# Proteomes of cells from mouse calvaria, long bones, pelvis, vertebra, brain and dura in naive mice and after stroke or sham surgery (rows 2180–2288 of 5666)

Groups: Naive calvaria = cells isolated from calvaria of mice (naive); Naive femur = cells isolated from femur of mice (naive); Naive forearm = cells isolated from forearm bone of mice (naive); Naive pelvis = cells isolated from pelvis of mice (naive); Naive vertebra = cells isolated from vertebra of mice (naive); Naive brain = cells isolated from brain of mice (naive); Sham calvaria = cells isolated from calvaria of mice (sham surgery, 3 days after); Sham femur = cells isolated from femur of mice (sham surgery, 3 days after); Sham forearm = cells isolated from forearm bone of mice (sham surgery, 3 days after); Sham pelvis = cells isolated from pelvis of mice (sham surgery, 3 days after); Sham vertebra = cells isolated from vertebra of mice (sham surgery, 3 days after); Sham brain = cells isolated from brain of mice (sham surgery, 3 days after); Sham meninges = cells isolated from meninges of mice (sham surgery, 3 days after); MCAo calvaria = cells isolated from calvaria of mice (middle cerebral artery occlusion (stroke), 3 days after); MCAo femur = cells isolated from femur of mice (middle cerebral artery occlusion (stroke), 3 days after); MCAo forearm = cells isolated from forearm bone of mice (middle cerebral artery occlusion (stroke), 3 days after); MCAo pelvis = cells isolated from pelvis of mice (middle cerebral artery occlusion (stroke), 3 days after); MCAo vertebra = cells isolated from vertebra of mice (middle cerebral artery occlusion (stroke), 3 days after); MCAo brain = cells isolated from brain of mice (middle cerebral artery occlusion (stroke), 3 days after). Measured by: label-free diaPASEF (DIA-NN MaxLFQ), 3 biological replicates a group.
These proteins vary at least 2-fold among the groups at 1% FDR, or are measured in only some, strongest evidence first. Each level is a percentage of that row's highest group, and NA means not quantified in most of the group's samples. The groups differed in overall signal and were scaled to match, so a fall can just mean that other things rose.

| Gene | Name | Naive calvaria | Naive femur | Naive forearm | Naive pelvis | Naive vertebra | Naive brain | Sham calvaria | Sham femur | Sham forearm | Sham pelvis | Sham vertebra | Sham brain | Sham meninges | MCAo calvaria | MCAo femur | MCAo forearm | MCAo pelvis | MCAo vertebra | MCAo brain |
| --- | --- | --- | --- | --- | --- | --- | --- | --- | --- | --- | --- | --- | --- | --- | --- | --- | --- | --- | --- | --- |
| Gad2 | Glutamate decarboxylase 2 | NA | NA | NA | NA | NA | 59 | NA | NA | NA | 21 | 10 | 100 | NA | NA | NA | 21 | NA | 31 | 40 |
| Naxe | NAD(P)H-hydrate epimerase | 28 | 26 | 30 | 25 | 29 | 64 | 47 | 36 | 34 | 41 | 59 | 100 | 78 | 43 | 38 | 31 | 34 | 39 | 70 |
| Nop56 | Nucleolar protein 56 | 90 | 62 | 68 | 69 | 72 | 42 | 59 | 100 | 74 | 78 | 74 | 51 | 76 | 76 | 82 | 89 | 95 | 96 | 28 |
| Vapa | Vesicle-associated membrane protein-associated protein A | 26 | 49 | 45 | 43 | 43 | 61 | 38 | 43 | 55 | 47 | 53 | 80 | 37 | 33 | 45 | 48 | 37 | 38 | 100 |
| Smarca4 | SWI/SNF-related matrix-associated actin-dependent regulator of chromatin subfamily A member 4 | 92 | 81 | 77 | 79 | 70 | 17 | 54 | 100 | 93 | 96 | 75 | 47 | NA | 55 | 92 | 73 | 73 | 67 | NA |
| Lsm8 | U6 snRNA-associated Sm-like protein LSm8 | 61 | 88 | 87 | 84 | 70 | 18 | 40 | 67 | 53 | 61 | 58 | 25 | 30 | 84 | 39 | 100 | 90 | 60 | 40 |
| Stt3b | Dolichyl-diphosphooligosaccharide--protein glycosyltransferase subunit STT3B | 90 | 49 | 63 | 60 | 73 | 51 | 66 | 49 | 62 | 64 | 77 | 42 | 100 | 65 | 28 | 54 | 58 | 75 | 33 |
| Snrnp40 | U5 small nuclear ribonucleoprotein 40 kDa protein | 90 | 78 | 63 | 70 | 63 | 36 | 71 | 57 | 63 | 53 | 52 | 26 | 67 | 100 | 52 | 53 | 81 | 66 | 25 |
| Rnh1 | Ribonuclease inhibitor | 50 | 48 | 55 | 50 | 50 | 24 | 52 | 89 | 72 | 68 | 63 | 29 | 36 | 70 | 45 | 100 | 91 | 68 | 36 |
| Prpf8 | Pre-mRNA-processing-splicing factor 8 | 87 | 66 | 70 | 69 | 62 | 43 | 59 | 62 | 72 | 71 | 64 | 45 | 100 | 76 | 75 | 78 | 80 | 88 | 31 |
| Grip2 | Glutamate receptor-interacting protein 2 | 100 | 27 | 23 | 33 | 40 | 29 | 76 | NA | NA | NA | NA | 37 | 67 | 53 | NA | NA | NA | NA | 18 |
| Col12a1 | Collagen alpha-1(XII) chain | 81 | 62 | 27 | 19 | 48 | NA | 100 | 12 | 23 | 20 | 27 | NA | 86 | 78 | 36 | 29 | 21 | 54 | NA |
| Pck1 | Phosphoenolpyruvate carboxykinase, cytosolic [GTP] | NA | 8 | NA | 14 | 15 | NA | NA | 16 | 10 | 10 | 17 | 100 | NA | NA | NA | 8 | NA | 17 | NA |
| Fpgs | Folylpolyglutamate synthase, mitochondrial | NA | NA | NA | NA | NA | 100 | NA | 24 | NA | NA | 15 | 68 | NA | NA | NA | NA | NA | NA | 66 |
| Myl4 | Myosin light chain 4 | 70 | 71 | 67 | 69 | 66 | 40 | NA | 58 | 38 | 61 | 41 | 50 | 43 | NA | NA | 18 | 11 | 35 | 100 |
| Necap2 | Adaptin ear-binding coat-associated protein 2 | 57 | 64 | 51 | 65 | 56 | 20 | 60 | 32 | 52 | 53 | 40 | 17 | NA | 53 | 100 | 45 | 47 | 40 | 29 |
| Pip4k2a | Phosphatidylinositol 5-phosphate 4-kinase type-2 alpha | 65 | 27 | 37 | 31 | 24 | 100 | 36 | 26 | 33 | 27 | 27 | 76 | NA | 19 | 97 | 24 | 31 | 25 | 58 |
| Usp39 | Ubiquitin carboxyl-terminal hydrolase 39 | 58 | 68 | 85 | 81 | 79 | 16 | 49 | 100 | 86 | 85 | 86 | 37 | NA | 72 | 66 | 90 | 75 | 56 | NA |
| Srsf10 | Serine/arginine-rich splicing factor 10 | 54 | 97 | 93 | 85 | 65 | 23 | 36 | 100 | 95 | 97 | 99 | 31 | 56 | 47 | 49 | 74 | 65 | 65 | 38 |
| Dlg2 | Disks large homolog 2 | NA | NA | NA | NA | NA | 70 | NA | 13 | NA | 13 | 6 | 94 | NA | NA | NA | NA | 24 | NA | 100 |
| Calu | Calumenin | 36 | 58 | 60 | 52 | 64 | 34 | 51 | 70 | 74 | 68 | 72 | 70 | 100 | 38 | 14 | 41 | 32 | 34 | 62 |
| Dst | Dystonin | 24 | 22 | 19 | 13 | 12 | 24 | NA | 62 | 87 | 100 | 58 | 42 | 21 | 26 | 49 | 44 | 56 | 72 | 35 |
| Inca1 | Protein INCA1 | 37 | 28 | 39 | 48 | 33 | 13 | 41 | 79 | 100 | 74 | 74 | NA | 79 | 27 | 25 | 41 | 33 | 30 | 12 |
| Acsl6 | Long-chain-fatty-acid--CoA ligase 6 | 23 | 16 | 18 | 27 | 77 | 100 | 36 | 23 | 16 | 25 | 23 | 73 | 20 | 27 | 13 | 25 | 30 | 65 | 59 |
| Ank1 | Ankyrin-1 | 73 | 100 | 82 | 99 | 85 | 32 | 70 | 70 | 69 | 76 | 65 | 32 | 61 | 77 | 54 | 68 | 67 | 53 | 26 |
| Pon2 | Serum paraoxonase/arylesterase 2 | 42 | 38 | 46 | 35 | 52 | 39 | 45 | 36 | 35 | 39 | 37 | 23 | 100 | 35 | 58 | 36 | 39 | 42 | 38 |
| Dcn | Decorin | 92 | 28 | 37 | 36 | 89 | NA | 97 | 39 | 23 | 30 | 73 | NA | 51 | 47 | 16 | 21 | 18 | 100 | NA |
| Itpa | Inosine triphosphate pyrophosphatase | 38 | 52 | 52 | 48 | 42 | 63 | 26 | 43 | 50 | 48 | 42 | 43 | 16 | 43 | 100 | 53 | 47 | 37 | 93 |
| Coq10a | Coenzyme Q10A | NA | NA | 17 | NA | 100 | 36 | NA | NA | 19 | 31 | 59 | 36 | NA | NA | NA | NA | 24 | 96 | 38 |
| Rpl10a | Large ribosomal subunit protein uL1 | 100 | 59 | 67 | 59 | 69 | 30 | 49 | 82 | 79 | 65 | 80 | 31 | 35 | 49 | 44 | 78 | 67 | 88 | 24 |
| Lyrm7 | Complex III assembly factor LYRM7 | NA | 17 | 19 | 28 | 51 | 100 | NA | 21 | 14 | 28 | 38 | 66 | NA | NA | NA | 16 | NA | 28 | 94 |
| Aqp4 | Aquaporin-4 | NA | NA | NA | NA | NA | 57 | NA | NA | NA | NA | 9 | 100 | NA | NA | NA | NA | NA | NA | 45 |
| Cdh19 | Cadherin 19, type 2 | 97 | 78 | 100 | 88 | 74 | 80 | 77 | 66 | 63 | 45 | 45 | 15 | 80 | 98 | 61 | NA | 88 | 63 | 49 |
| Cog3 | Conserved oligomeric Golgi complex subunit 3 | NA | 22 | 22 | 22 | 19 | 43 | NA | 18 | 21 | 26 | 22 | 100 | NA | NA | 26 | 15 | 20 | NA | 48 |
| Hspa9 | Stress-70 protein, mitochondrial | 34 | 46 | 43 | 47 | 78 | 68 | 40 | 49 | 51 | 61 | 88 | 73 | 56 | 37 | 27 | 49 | 44 | 52 | 100 |
| Slc17a6 | Vesicular glutamate transporter 2 | NA | NA | NA | NA | NA | 85 | NA | NA | NA | NA | 11 | 100 | NA | NA | NA | NA | NA | NA | 76 |
| Arr3 | Arrestin-C | 39 | 40 | 42 | 36 | 40 | 100 | 31 | 25 | 20 | 21 | 18 | 24 | 20 | 29 | 25 | 27 | 26 | 24 | 36 |
| Tmed3 | Transmembrane emp24 domain-containing protein 3 | 62 | 30 | 36 | 43 | 44 | NA | 88 | 18 | 25 | 22 | 43 | NA | 100 | 51 | 34 | 48 | 48 | 56 | NA |
| Cracr2a | EF-hand calcium-binding domain-containing protein 4B | 20 | 17 | 18 | 20 | 32 | 100 | NA | 10 | 14 | 19 | 26 | 45 | 40 | NA | 78 | 11 | 19 | 12 | 53 |
| Top1 | DNA topoisomerase 1 | 64 | 79 | 89 | 88 | 69 | 23 | 47 | 100 | 87 | 94 | 72 | 31 | 37 | 32 | 73 | 79 | 83 | 74 | 27 |
| Mast3 | Microtubule-associated serine/threonine-protein kinase 3 | 44 | 38 | 37 | 38 | NA | 100 | NA | 31 | 42 | 39 | 34 | 67 | NA | NA | NA | 33 | 25 | 22 | 63 |
| Ints1 | Integrator complex subunit 1 | 100 | 85 | 92 | 91 | 81 | NA | NA | 72 | 80 | 80 | 73 | NA | 90 | 80 | 81 | 77 | 84 | 61 | 17 |
| Akr1b8 | Aldose reductase-related protein 2 | 44 | 42 | 47 | 43 | 92 | 66 | 20 | 30 | 43 | 53 | 100 | 53 | 55 | NA | 54 | 44 | 44 | 58 | 37 |
| Prg4 | Proteoglycan 4 | 11 | NA | NA | 29 | 41 | NA | 31 | 7 | 5 | 48 | 67 | NA | 25 | 15 | NA | 9 | 21 | 100 | NA |
| Enpp1 | Ectonucleotide pyrophosphatase/phosphodiesterase family member 1 | 53 | 15 | 27 | 26 | 54 | 24 | 81 | 13 | 29 | 32 | 38 | 20 | 100 | 57 | NA | 36 | 20 | 36 | 17 |
| Ranbp1 | Ran-specific GTPase-activating protein | 44 | 100 | 76 | 84 | 63 | 44 | 50 | 84 | 74 | 75 | 54 | 64 | 21 | 49 | 28 | 84 | 63 | 46 | 83 |
| Tut7 | Terminal uridylyltransferase 7 | 54 | 58 | 62 | 56 | 59 | 31 | 72 | 67 | 70 | 65 | 58 | 27 | 40 | 41 | 100 | 64 | 55 | 60 | 26 |
| Cd9 | CD9 antigen | 22 | 45 | 35 | 35 | 100 | 46 | 13 | 56 | 37 | 39 | 84 | 51 | 48 | 23 | 12 | 48 | 21 | 73 | 58 |
| Asns | Asparagine synthetase [glutamine-hydrolyzing] | 79 | 90 | 74 | 87 | 75 | 47 | 49 | 100 | 96 | 88 | 72 | 43 | NA | 56 | 65 | 83 | 77 | 58 | 32 |
| Adcy5 | Adenylate cyclase type 5 | NA | NA | NA | NA | NA | 100 | NA | NA | NA | NA | 12 | 86 | 27 | NA | NA | NA | NA | NA | 65 |
| Gnai2 | Guanine nucleotide-binding protein G(i) subunit alpha-2 | 85 | 68 | 74 | 74 | 70 | 68 | 100 | 72 | 77 | 78 | 83 | 26 | 51 | 80 | 54 | 82 | 90 | 68 | 42 |
| Acta1 | Actin, alpha skeletal muscle | 11 | 7 | 36 | 19 | 79 | 14 | 25 | 9 | 19 | 25 | 90 | 7 | 18 | 28 | 10 | 15 | 19 | 100 | 11 |
| Cdc42 | Cell division control protein 42 homolog | 30 | 36 | 48 | 36 | 36 | 47 | 50 | 45 | 58 | 51 | 60 | 69 | 25 | 48 | 46 | 77 | 68 | 50 | 100 |
| Btf3l4 | Transcription factor BTF3 homolog 4 | 34 | 55 | 45 | 50 | 38 | 20 | 37 | 100 | 65 | 66 | 52 | 50 | 41 | 37 | 31 | 50 | 26 | 31 | 41 |
| Dnph1 | 5-hydroxymethyl-dUMP N-hydrolase | 37 | 44 | 46 | 44 | 39 | NA | NA | 39 | 45 | 35 | 37 | NA | NA | 32 | 100 | 40 | 35 | 22 | 12 |
| Cab39 | Calcium-binding protein 39 | 54 | 44 | 51 | 47 | 52 | 100 | 53 | 48 | 54 | 50 | 54 | 61 | 25 | 53 | 33 | 47 | 52 | 56 | 81 |
| Mien1 | Migration and invasion enhancer 1 | 25 | 44 | 31 | 30 | 32 | 45 | 15 | 43 | 33 | 26 | 29 | 73 | NA | 27 | NA | 33 | 29 | 21 | 100 |
| Dlg5 | Disks large homolog 5 | 19 | 11 | 19 | 24 | 85 | 23 | NA | 8 | 11 | 19 | 64 | NA | NA | 14 | 10 | 26 | 22 | 100 | 36 |
| Vwa8 | von Willebrand factor A domain-containing protein 8 | 43 | 34 | 36 | 38 | 100 | 66 | 35 | 28 | 36 | 51 | 76 | 54 | 58 | 46 | 26 | 31 | 39 | 78 | 51 |
| Znf512 | Zinc finger protein 512 | NA | 18 | 21 | 20 | 15 | 24 | 21 | 26 | 32 | 25 | 25 | 58 | 100 | NA | 44 | 27 | 24 | 24 | 31 |
| Fasn | Fatty acid synthase | 39 | 30 | 35 | 38 | 53 | 100 | 37 | 35 | 35 | 38 | 47 | 69 | 26 | 37 | 35 | 39 | 42 | 42 | 52 |
| Rab11b | Ras-related protein Rab-11B | 40 | 40 | 40 | 39 | 44 | 68 | 35 | 32 | 31 | 33 | 33 | 55 | 31 | 39 | 20 | 42 | 47 | 38 | 100 |
| Cdh2 | Cadherin-2 | 24 | 27 | 10 | 19 | 16 | 85 | 42 | 27 | 4 | 26 | 22 | 100 | 38 | 22 | NA | 24 | 16 | 13 | 94 |
| Med23 | Mediator of RNA polymerase II transcription subunit 23 | 41 | 21 | 20 | 23 | 22 | 13 | 100 | 22 | 20 | 25 | 26 | NA | 60 | 56 | 29 | 26 | 22 | 24 | NA |
| Usp25 | Ubiquitin carboxyl-terminal hydrolase 25 | 60 | 78 | 63 | 73 | 60 | 26 | 76 | 51 | 44 | 51 | 41 | 34 | NA | 48 | 100 | 59 | 57 | 44 | 24 |
| Ap1g1 | AP-1 complex subunit gamma-1 | 44 | 29 | 43 | 35 | 31 | 100 | 33 | 36 | 34 | 30 | 31 | 70 | 32 | 49 | 43 | 26 | 38 | 43 | 63 |
| Lsm6 | U6 snRNA-associated Sm-like protein LSm6 | 60 | 74 | 76 | 78 | 67 | 28 | 51 | 75 | 54 | 57 | 60 | 29 | 47 | 59 | 72 | 100 | 78 | 68 | 24 |
| Ccl6 | C-C motif chemokine 6 | 18 | 26 | 33 | 36 | 29 | NA | 100 | 65 | 63 | 45 | 48 | NA | NA | 98 | 54 | 73 | 32 | 23 | NA |
| Lmo7 | LIM domain only 7 | NA | NA | NA | 40 | 35 | 50 | NA | NA | 55 | NA | 11 | 70 | 40 | NA | NA | 100 | NA | 25 | 77 |
| Acsf2 | Medium-chain acyl-CoA ligase ACSF2, mitochondrial | 36 | 35 | 32 | 33 | 43 | 49 | 36 | 28 | 25 | 28 | 40 | 43 | 100 | 41 | 34 | 35 | 33 | 36 | 34 |
| Mfsd6 | Major facilitator superfamily domain-containing protein 6 | 23 | 40 | 40 | 35 | 68 | 55 | NA | 37 | 29 | 31 | 34 | 71 | NA | 18 | 22 | 33 | 37 | 38 | 100 |
| Smarca5 | SWI/SNF-related matrix-associated actin-dependent regulator of chromatin subfamily A member 5 | 94 | 79 | 87 | 84 | 62 | 25 | 84 | 88 | 89 | 79 | 77 | 58 | 85 | 91 | 93 | 100 | 92 | 81 | 28 |
| Clk3 | Dual specificity protein kinase CLK3 | NA | NA | 17 | NA | NA | 83 | NA | 17 | 25 | 20 | 15 | 100 | NA | NA | NA | NA | 17 | NA | 63 |
| Col6a2 | Collagen alpha-2(VI) chain | 32 | 11 | 26 | 16 | 70 | NA | 45 | 14 | 14 | 12 | 41 | NA | 75 | 30 | NA | 12 | 20 | 100 | NA |
| Clybl | Citramalyl-CoA lyase, mitochondrial | 45 | 33 | 34 | 37 | 78 | 60 | NA | 36 | 28 | 40 | 75 | 100 | 81 | NA | 31 | 47 | 38 | 71 | 81 |
| Inpp5f | Phosphatidylinositide phosphatase SAC2 | 64 | 95 | 100 | 99 | 84 | 55 | 45 | 81 | 65 | 61 | 37 | 23 | 75 | 67 | 47 | 82 | 91 | 62 | 43 |
| Pex14 | Peroxisomal membrane protein PEX14 | NA | 27 | 25 | 25 | 23 | 37 | 16 | 33 | 31 | 32 | 33 | 58 | 21 | 14 | 35 | 26 | 26 | 22 | 100 |
| Plcd1 | 1-phosphatidylinositol 4,5-bisphosphate phosphodiesterase delta-1 | NA | NA | NA | NA | 38 | 64 | NA | NA | NA | NA | 26 | 49 | 100 | NA | NA | NA | NA | 38 | 63 |
| Mri1 | Methylthioribose-1-phosphate isomerase | 75 | 72 | 71 | 71 | 53 | 26 | 72 | 77 | 76 | 68 | 54 | 31 | NA | 64 | 100 | 77 | 82 | 65 | 29 |
| Plbd1 | Phospholipase B-like 1 | 100 | 63 | 72 | 70 | 80 | NA | 95 | 59 | 71 | 75 | 88 | NA | 28 | 66 | 50 | 59 | 67 | 77 | NA |
| Surf6 | Surfeit locus protein 6 | 49 | 35 | 32 | 34 | 37 | 100 | 34 | 32 | 26 | 27 | 21 | 48 | 32 | 53 | 36 | 39 | 40 | 35 | 90 |
| Acyp1 | Acylphosphatase-1 | 22 | 29 | 31 | 28 | 23 | 41 | 26 | 35 | 42 | 33 | 33 | 64 | 15 | 32 | 100 | 36 | 39 | 30 | 88 |
| Aldh3a1 | Aldehyde dehydrogenase, dimeric NADP-preferring | NA | 55 | 53 | 37 | 34 | NA | 42 | 100 | 93 | 92 | 68 | NA | NA | NA | NA | 74 | 22 | NA | 24 |
| Ctsk | Cathepsin K | 15 | 22 | 19 | 21 | 32 | NA | 59 | 15 | 18 | 19 | 42 | NA | 48 | 48 | 100 | 23 | 20 | 32 | NA |
| Cct4 | T-complex protein 1 subunit delta | 60 | 88 | 84 | 79 | 67 | 70 | 52 | 100 | 89 | 78 | 71 | 55 | 29 | 58 | 85 | 91 | 82 | 72 | 68 |
| Med10 | Mediator of RNA polymerase II transcription subunit 10 | 56 | 100 | 83 | 77 | 57 | 18 | NA | 63 | 57 | 68 | 38 | NA | NA | 47 | 45 | 47 | 49 | 27 | 54 |
| Ttyh3 | Protein tweety homolog 3 | NA | 13 | NA | 45 | 13 | 54 | NA | 13 | NA | 13 | 24 | 86 | NA | 16 | NA | 22 | 9 | NA | 100 |
| Tpp1 | Tripeptidyl-peptidase 1 | 38 | 61 | 51 | 57 | 57 | 22 | 53 | 50 | 53 | 48 | 59 | 48 | 55 | 56 | 100 | 100 | 66 | 74 | 31 |
| Actr1b | Beta-centractin | 27 | 30 | 38 | 28 | 27 | 100 | 44 | 35 | 23 | 34 | 24 | 58 | 47 | 40 | 22 | 28 | 32 | 26 | 87 |
| Nmral1 | NmrA-like family domain-containing protein 1 | 78 | 100 | 92 | 93 | 74 | 42 | 90 | 79 | 90 | 87 | 73 | 46 | 33 | 80 | 91 | 86 | 76 | 64 | 48 |
| Nenf | Neudesin | 49 | 48 | 38 | 35 | 43 | 52 | 37 | 27 | 25 | 31 | 26 | 75 | 81 | NA | 30 | 19 | 20 | 19 | 100 |
| Isg20 | Interferon-stimulated gene 20 kDa protein | 71 | 100 | 97 | 87 | 69 | NA | 61 | 57 | 48 | 55 | 46 | NA | NA | 51 | 27 | 64 | 48 | 35 | NA |
| Clns1a | Methylosome subunit pICln | 49 | 100 | 95 | 84 | 59 | 29 | 44 | 55 | 70 | 69 | 56 | 18 | 65 | NA | 95 | 54 | 51 | 34 | 42 |
| Grhpr | Glyoxylate reductase/hydroxypyruvate reductase | 43 | 43 | 48 | 46 | 53 | 100 | 60 | 42 | 43 | 47 | 49 | 69 | 45 | 20 | 42 | 39 | 52 | 60 | 72 |
| Rac3/Rac1/Rac2 | Ras-related C3 botulinum toxin substrate 3 | 69 | 61 | 42 | 69 | 44 | 76 | 61 | 75 | 75 | 66 | 48 | 40 | 17 | 84 | 31 | 100 | 93 | 72 | 66 |
| Kidins220 | Kinase D-interacting substrate 220 | 52 | 45 | 48 | 42 | 89 | 100 | 37 | 37 | 38 | 49 | 58 | 64 | 74 | 15 | 14 | 39 | 47 | 87 | 37 |
| Nans | N-acetylneuraminate-9-phosphate synthase | 51 | 52 | 59 | 53 | 49 | 26 | 92 | 75 | 100 | 81 | 72 | 33 | 47 | 67 | 27 | 68 | 72 | 61 | 34 |
| Atxn2l | Ataxin-2-like protein | 34 | 85 | 65 | 65 | 55 | 19 | 60 | 100 | 85 | 74 | 65 | 44 | 27 | 41 | 88 | 83 | 62 | 52 | 32 |
| Afdn | Afadin | NA | NA | NA | NA | 19 | 68 | NA | 34 | 44 | 34 | 30 | 100 | 73 | NA | NA | NA | NA | NA | 100 |
| Tstd3 | Thiosulfate sulfurtransferase/rhodanese-like domain-containing protein 3 | NA | 23 | 22 | 25 | 25 | 55 | NA | 22 | 24 | 21 | 17 | 60 | NA | NA | NA | 14 | NA | 20 | 100 |
| Btk | Tyrosine-protein kinase BTK | 36 | 19 | 20 | 25 | 23 | NA | 100 | 29 | 26 | 26 | 23 | NA | NA | 39 | 30 | 31 | 28 | 30 | NA |
| Rras | Ras-related protein R-Ras | NA | 19 | 24 | NA | 26 | 45 | NA | 20 | 27 | 28 | 52 | 47 | 100 | NA | 53 | 11 | 16 | 27 | 30 |
| Q9CRC3 | UPF0235 protein C15orf40 homolog | NA | 14 | 13 | 9 | NA | NA | NA | 15 | 10 | 14 | 11 | NA | NA | NA | 100 | 14 | 12 | NA | 18 |
| Lamb1 | Laminin subunit beta-1 | 39 | NA | 20 | 24 | 27 | 18 | 100 | 18 | 11 | 18 | 21 | NA | 82 | 50 | NA | 14 | NA | 40 | NA |
| Fcgr2 | Low affinity immunoglobulin gamma Fc region receptor II | 38 | 67 | 56 | 64 | 55 | NA | 46 | 100 | 63 | 83 | 64 | NA | NA | 60 | 75 | 69 | 62 | 48 | 17 |
| Prdx6 | Peroxiredoxin-6 | 39 | 44 | 47 | 47 | 47 | 74 | 41 | 71 | 54 | 61 | 51 | 100 | 26 | 46 | 28 | 48 | 47 | 35 | 99 |
| Usp14 | Ubiquitin carboxyl-terminal hydrolase 14 | 68 | 82 | 79 | 77 | 64 | 72 | 73 | 91 | 71 | 75 | 70 | 77 | 34 | 97 | 96 | 97 | 100 | 66 | 86 |
| Celsr2 | Cadherin EGF LAG seven-pass G-type receptor 2 | 20 | 38 | 35 | 36 | NA | 26 | 45 | 73 | 100 | 85 | NA | 21 | 23 | 37 | NA | 71 | NA | NA | 23 |
| Angptl1 | Angiopoietin-related protein 1 | 59 | 40 | 28 | 44 | 40 | 19 | 100 | 38 | 48 | 57 | 51 | 6 | 36 | 39 | 77 | 61 | 64 | 74 | 22 |